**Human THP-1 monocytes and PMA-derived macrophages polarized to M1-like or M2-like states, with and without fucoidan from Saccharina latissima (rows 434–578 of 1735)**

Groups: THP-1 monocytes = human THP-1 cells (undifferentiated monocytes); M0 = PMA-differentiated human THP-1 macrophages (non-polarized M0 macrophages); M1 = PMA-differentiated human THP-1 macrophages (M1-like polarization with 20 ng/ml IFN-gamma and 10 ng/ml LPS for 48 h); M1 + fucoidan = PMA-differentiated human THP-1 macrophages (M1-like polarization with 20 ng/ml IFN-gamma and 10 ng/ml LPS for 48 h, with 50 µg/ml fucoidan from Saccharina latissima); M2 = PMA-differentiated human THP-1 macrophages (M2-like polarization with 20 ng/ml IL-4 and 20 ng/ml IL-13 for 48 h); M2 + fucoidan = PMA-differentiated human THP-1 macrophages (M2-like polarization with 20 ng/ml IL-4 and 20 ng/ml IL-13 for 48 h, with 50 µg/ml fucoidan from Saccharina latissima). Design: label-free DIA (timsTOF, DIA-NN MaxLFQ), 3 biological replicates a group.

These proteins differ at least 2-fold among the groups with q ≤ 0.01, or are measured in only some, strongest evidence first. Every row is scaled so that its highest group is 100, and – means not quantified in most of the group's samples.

Symbol,Accession,Protein,THP-1 monocytes,M0,M1,M1 + fucoidan,M2,M2 + fucoidan
OCIAD1,Q9NX40,OCIA domain-containing protein 1,33,95,82,89,98,100
PARP9,Q8IXQ6,Protein mono-ADP-ribosyltransferase PARP9,17,23,100,83,29,28
DOCK10,Q96BY6,Dedicator of cytokinesis protein 10,37,96,100,100,88,93
ERAP1,Q9NZ08,Endoplasmic reticulum aminopeptidase 1,36,73,100,88,67,66
FABP5,Q01469,Fatty acid-binding protein 5,34,96,68,71,87,100
PPA1,Q15181,Inorganic pyrophosphatase,100,46,43,37,45,47
NHERF1,O14745,Na(+)/H(+) exchange regulatory cofactor NHE-RF1,100,35,33,32,33,36
PTMS,P20962,Parathymosin,33,79,94,100,93,96
DLST,P36957,"Dihydrolipoyllysine-residue succinyltransferase component of 2-oxoglutarate dehydrogenase complex, mitochondrial",31,100,89,87,86,83
ADAM17,P78536,Disintegrin and metalloproteinase domain-containing protein 17,32,82,100,85,79,73
UQCRH,P07919,"Cytochrome b-c1 complex subunit 6, mitochondrial",29,100,83,94,91,92
EPB41L2,O43491,Band 4.1-like protein 2,100,37,38,43,58,63
ACOT9,Q9Y305,"Acyl-coenzyme A thioesterase 9, mitochondrial",32,73,100,90,65,65
COX14,Q96I36,Cytochrome c oxidase assembly protein COX14,15,74,86,100,93,75
GLA,P06280,Alpha-galactosidase A,30,96,100,88,77,73
HIBCH,Q6NVY1,"3-hydroxyisobutyryl-CoA hydrolase, mitochondrial",34,96,92,100,100,89
DPM1,O60762,Dolichol-phosphate mannosyltransferase subunit 1,31,100,95,87,90,82
SLC27A4,Q6P1M0,Long-chain fatty acid transport protein 4,33,91,100,100,98,97
CPPED1,Q9BRF8,Serine/threonine-protein phosphatase CPPED1,34,91,75,83,89,100
CAPZA2,P47755,F-actin-capping protein subunit alpha-2,34,98,81,94,91,100
S100A11,P31949,Protein S100-A11,22,100,87,90,93,87
CAMK1,Q14012,Calcium/calmodulin-dependent protein kinase type 1,32,77,75,74,90,100
CGAS,Q8N884,Cyclic GMP-AMP synthase,100,24,36,32,28,25
RFC3,P40938,Replication factor C subunit 3,100,33,30,35,38,35
GDE1,Q9NZC3,Glycerophosphodiester phosphodiesterase 1,24,100,99,88,81,90
TPRG1L,Q5T0D9,Tumor protein p63-regulated gene 1-like protein,22,100,73,72,87,84
SMIM20,Q8N5G0,Small integral membrane protein 20,27,94,100,95,84,81
CD68,P34810,Macrosialin,14,55,100,56,43,40
BCKDK,O14874,Branched-chain alpha-ketoacid dehydrogenase kinase,28,89,99,71,98,100
PRKAR1A,P10644,cAMP-dependent protein kinase type I-alpha regulatory subunit,37,74,100,78,60,57
CLYBL,Q8N0X4,"Citramalyl-CoA lyase, mitochondrial",27,98,90,85,95,100
PACSIN2,Q9UNF0,Protein kinase C and casein kinase substrate in neurons protein 2,32,99,72,84,92,100
PLEC,Q15149,Plectin,41,89,94,91,100,98
UQCR10,Q9UDW1,Cytochrome b-c1 complex subunit 9,17,100,92,91,85,80
IGF2,P01344,Insulin-like growth factor 2,19,36,39,77,51,100
RCSD1,Q6JBY9,CapZ-interacting protein,100,38,48,46,32,29
GNPDA1,P46926,Glucosamine-6-phosphate deaminase 1,31,100,77,80,92,88
MSH6,P52701,DNA mismatch repair protein Msh6,100,34,28,30,30,28
GALC,P54803,Galactocerebrosidase,30,100,91,87,83,74
MMAA,Q8IVH4,"Methylmalonic aciduria type A protein, mitochondrial",28,74,100,87,64,64
SLC25A22,Q9H936,Mitochondrial glutamate carrier 1,33,92,100,91,86,78
CD84,Q9UIB8,SLAM family member 5,31,72,86,100,56,62
ACADS,P16219,"Short-chain specific acyl-CoA dehydrogenase, mitochondrial",33,94,100,98,82,86
MSH2,P43246,DNA mismatch repair protein Msh2,100,36,33,38,35,36
SLC30A7,Q8NEW0,Zinc transporter 7,26,88,100,100,87,86
TNFAIP2,Q03169,Tumor necrosis factor alpha-induced protein 2,32,43,100,68,31,31
RRAS,P10301,Ras-related protein R-Ras,23,82,100,96,65,64
ARHGAP26,Q9UNA1,Rho GTPase-activating protein 26,21,55,66,64,93,100
ZYX,Q15942,Zyxin,38,88,91,86,90,100
SYNGR2,O43760,Synaptogyrin-2,29,86,89,80,89,100
TLE1,Q04724,Transducin-like enhancer protein 1,100,17,36,40,34,28
AIFM1,O95831,"Apoptosis-inducing factor 1, mitochondrial",40,96,92,99,100,91
ISOC2,Q96AB3,Isochorismatase domain-containing protein 2,30,86,99,100,93,90
CEBPA,P49715,CCAAT/enhancer-binding protein alpha,100,29,34,35,34,35
HLA-B,P01889,"HLA class I histocompatibility antigen, B alpha chain",42,36,100,89,34,40
FAM162A,Q96A26,Protein FAM162A,26,100,79,81,91,88
ARHGDIB,P52566,Rho GDP-dissociation inhibitor 2,100,44,37,41,46,52
LMF2,Q9BU23,Lipase maturation factor 2,29,76,85,100,72,70
NLRX1,Q86UT6,NLR family member X1,36,100,91,98,95,94
SPARC,P09486,SPARC,33,100,83,98,91,81
FCGR2A,P12318,Low affinity immunoglobulin gamma Fc region receptor II-a,59,48,100,72,35,33
GUSB,P08236,Beta-glucuronidase,36,97,92,100,96,93
NECTIN2,Q92692,Nectin-2,100,32,48,45,50,51
TLN1,Q9Y490,Talin-1,38,100,82,82,90,92
GART,P22102,Trifunctional purine biosynthetic protein adenosine-3,100,40,44,43,44,47
MTIF3,Q9H2K0,"Translation initiation factor IF-3, mitochondrial",23,76,69,100,70,63
ARSA,P15289,Arylsulfatase A,28,99,100,96,74,72
AMPD3,Q01432,AMP deaminase 3,20,100,75,86,85,85
VAT1,Q99536,Synaptic vesicle membrane protein VAT-1 homolog,34,100,81,81,93,90
ATP1B1,P05026,Sodium/potassium-transporting ATPase subunit beta-1,35,86,100,95,77,72
ALDH3B1,P43353,Aldehyde dehydrogenase family 3 member B1,23,89,100,99,78,85
MACROH2A1,O75367,Core histone macro-H2A.1,34,100,80,87,84,83
TCEA1,P23193,Transcription elongation factor A protein 1,100,39,36,35,39,40
LEMD2,Q8NC56,LEM domain-containing protein 2,40,100,98,95,88,87
SPNS1,Q9H2V7,Protein spinster homolog 1,26,88,80,100,96,78
GOLPH3L,Q9H4A5,Golgi phosphoprotein 3-like,100,33,24,22,30,36
POLD1,P28340,DNA polymerase delta catalytic subunit,100,38,37,41,49,47
VSIR,Q9H7M9,V-type immunoglobulin domain-containing suppressor of T-cell activation,16,80,100,81,67,–
AARS1,P49588,"Alanine--tRNA ligase, cytoplasmic",100,41,42,38,45,48
PRXL2A,Q9BRX8,Peroxiredoxin-like 2A,36,100,96,89,78,78
MAN2B2,Q9Y2E5,Epididymis-specific alpha-mannosidase,31,100,95,94,80,68
COL6A2,P12110,Collagen alpha-2(VI) chain,–,38,26,35,100,98
SPG21,Q9NZD8,Maspardin,34,87,99,100,83,85
GAMT,Q14353,Guanidinoacetate N-methyltransferase,100,34,22,24,32,32
SIRT5,Q9NXA8,"NAD-dependent protein deacylase sirtuin-5, mitochondrial",30,100,92,87,99,85
IDH3G,P51553,"Isocitrate dehydrogenase [NAD] subunit gamma, mitochondrial",27,75,77,91,100,85
GIMAP2,Q9UG22,GTPase IMAP family member 2,19,52,90,100,45,48
TBCA,O75347,Tubulin-specific chaperone A,100,50,39,39,47,50
ATP13A1,Q9HD20,Endoplasmic reticulum transmembrane helix translocase,40,84,100,93,88,88
BTN3A3,O00478,Butyrophilin subfamily 3 member A3,–,31,100,86,21,26
TK2,O00142,"Thymidine kinase 2, mitochondrial",29,97,100,97,74,71
RFC2,P35250,Replication factor C subunit 2,100,38,39,40,39,31
NAMPT,P43490,Nicotinamide phosphoribosyltransferase,35,71,100,72,64,65
LPGAT1,Q92604,Acyl-CoA:lysophosphatidylglycerol acyltransferase 1,24,71,100,91,79,70
IDH3B,O43837,"Isocitrate dehydrogenase [NAD] subunit beta, mitochondrial",31,82,76,81,100,91
MYO6,Q9UM54,Unconventional myosin-VI,41,100,80,88,92,92
LTA4H,P09960,Leukotriene A-4 hydrolase,41,100,79,90,95,91
CORO1B,Q9BR76,Coronin-1B,40,95,100,94,92,94
LAMTOR1,Q6IAA8,Ragulator complex protein LAMTOR1,34,83,85,100,87,90
GHITM,Q9H3K2,Growth hormone-inducible transmembrane protein,35,83,100,100,83,87
HIRIP3,Q9BW71,HIRA-interacting protein 3,100,16,23,31,30,–
CRAT,P43155,Carnitine O-acetyltransferase,34,88,100,97,85,76
ARID3A,Q99856,AT-rich interactive domain-containing protein 3A,100,31,45,41,36,38
ARL6IP1,Q15041,ADP-ribosylation factor-like protein 6-interacting protein 1,35,92,84,91,95,100
NCAPH,Q15003,Condensin complex subunit 2,100,–,–,–,18,17
LPCAT1,Q8NF37,Lysophosphatidylcholine acyltransferase 1,100,43,37,39,25,25
PTPRE,P23469,Receptor-type tyrosine-protein phosphatase epsilon,35,71,67,67,95,100
LAMP1,P11279,Lysosome-associated membrane glycoprotein 1,38,95,100,91,100,97
VMP1,Q96GC9,Vacuole membrane protein 1,32,90,100,84,75,92
RAB3D,O95716,Ras-related protein Rab-3D,100,35,32,30,25,25
AGPAT3,Q9NRZ7,1-acyl-sn-glycerol-3-phosphate acyltransferase gamma,35,88,100,91,81,71
C4A,P0C0L4,Complement C4-A,23,54,63,83,55,100
FBLN1,P23142,Fibulin-1,21,75,84,73,100,82
GALNT4,Q8N4A0,Polypeptide N-acetylgalactosaminyltransferase 4,24,100,94,96,82,85
SPINT1,O43278,Kunitz-type protease inhibitor 1,28,75,57,70,96,100
UCK2,Q9BZX2,Uridine-cytidine kinase 2,100,30,28,34,40,38
NNT,Q13423,"NAD(P) transhydrogenase, mitochondrial",39,100,87,87,82,81
CYFIP1,Q7L576,Cytoplasmic FMR1-interacting protein 1,42,99,99,100,93,97
HLA-A,P04439,"HLA class I histocompatibility antigen, A alpha chain",41,41,100,81,37,43
NUDT1,P36639,Oxidized purine nucleoside triphosphate hydrolase,100,33,23,33,23,24
NUDT4,Q9NZJ9,Diphosphoinositol polyphosphate phosphohydrolase 2,100,28,29,27,40,46
TMCO1,Q9UM00,Calcium load-activated calcium channel,37,89,100,86,87,85
TMEM126A,Q9H061,Transmembrane protein 126A,34,97,100,82,76,76
FAR2,Q96K12,Fatty acyl-CoA reductase 2,33,52,51,50,99,100
TPP1,O14773,Tripeptidyl-peptidase 1,25,76,82,100,71,75
MCU,Q8NE86,"Calcium uniporter protein, mitochondrial",33,100,84,85,64,67
LIG3,P49916,DNA ligase 3,100,35,40,41,32,33
RBM3,P98179,RNA-binding protein 3,100,25,34,35,60,49
PNO1,Q9NRX1,RNA-binding protein PNO1,100,35,31,33,42,38
OSTM1,Q86WC4,Osteopetrosis-associated transmembrane protein 1,27,100,84,98,91,90
BCAT1,P54687,"Branched-chain-amino-acid aminotransferase, cytosolic",100,27,24,22,27,23
TSR1,Q2NL82,Pre-rRNA-processing protein TSR1 homolog,100,40,35,40,46,43
POLR1F,Q3B726,DNA-directed RNA polymerase I subunit RPA43,100,30,31,32,31,32
UQCRQ,O14949,Cytochrome b-c1 complex subunit 8,28,92,74,95,100,95
MKI67,P46013,Proliferation marker protein Ki-67,100,39,–,38,33,31
SLC7A1,P30825,High affinity cationic amino acid transporter 1,100,22,–,–,39,26
VDAC2,P45880,Non-selective voltage-gated ion channel VDAC2,31,88,87,100,79,87
ATP5PO,P48047,"ATP synthase peripheral stalk subunit OSCP, mitochondrial",40,100,92,85,98,94
CCDC97,Q96F63,Coiled-coil domain-containing protein 97,100,38,29,34,40,37
MTM1,Q13496,Myotubularin,100,44,42,40,38,42
BCAP31,P51572,B-cell receptor-associated protein 31,30,84,92,100,77,81
CDS2,O95674,Phosphatidate cytidylyltransferase 2,20,75,98,100,61,72
NOB1,Q9ULX3,RNA-binding protein NOB1,100,30,32,32,41,41
PTMA,P06454,Prothymosin alpha,100,35,45,45,38,39
CES1,P23141,Liver carboxylesterase 1,100,46,40,38,41,42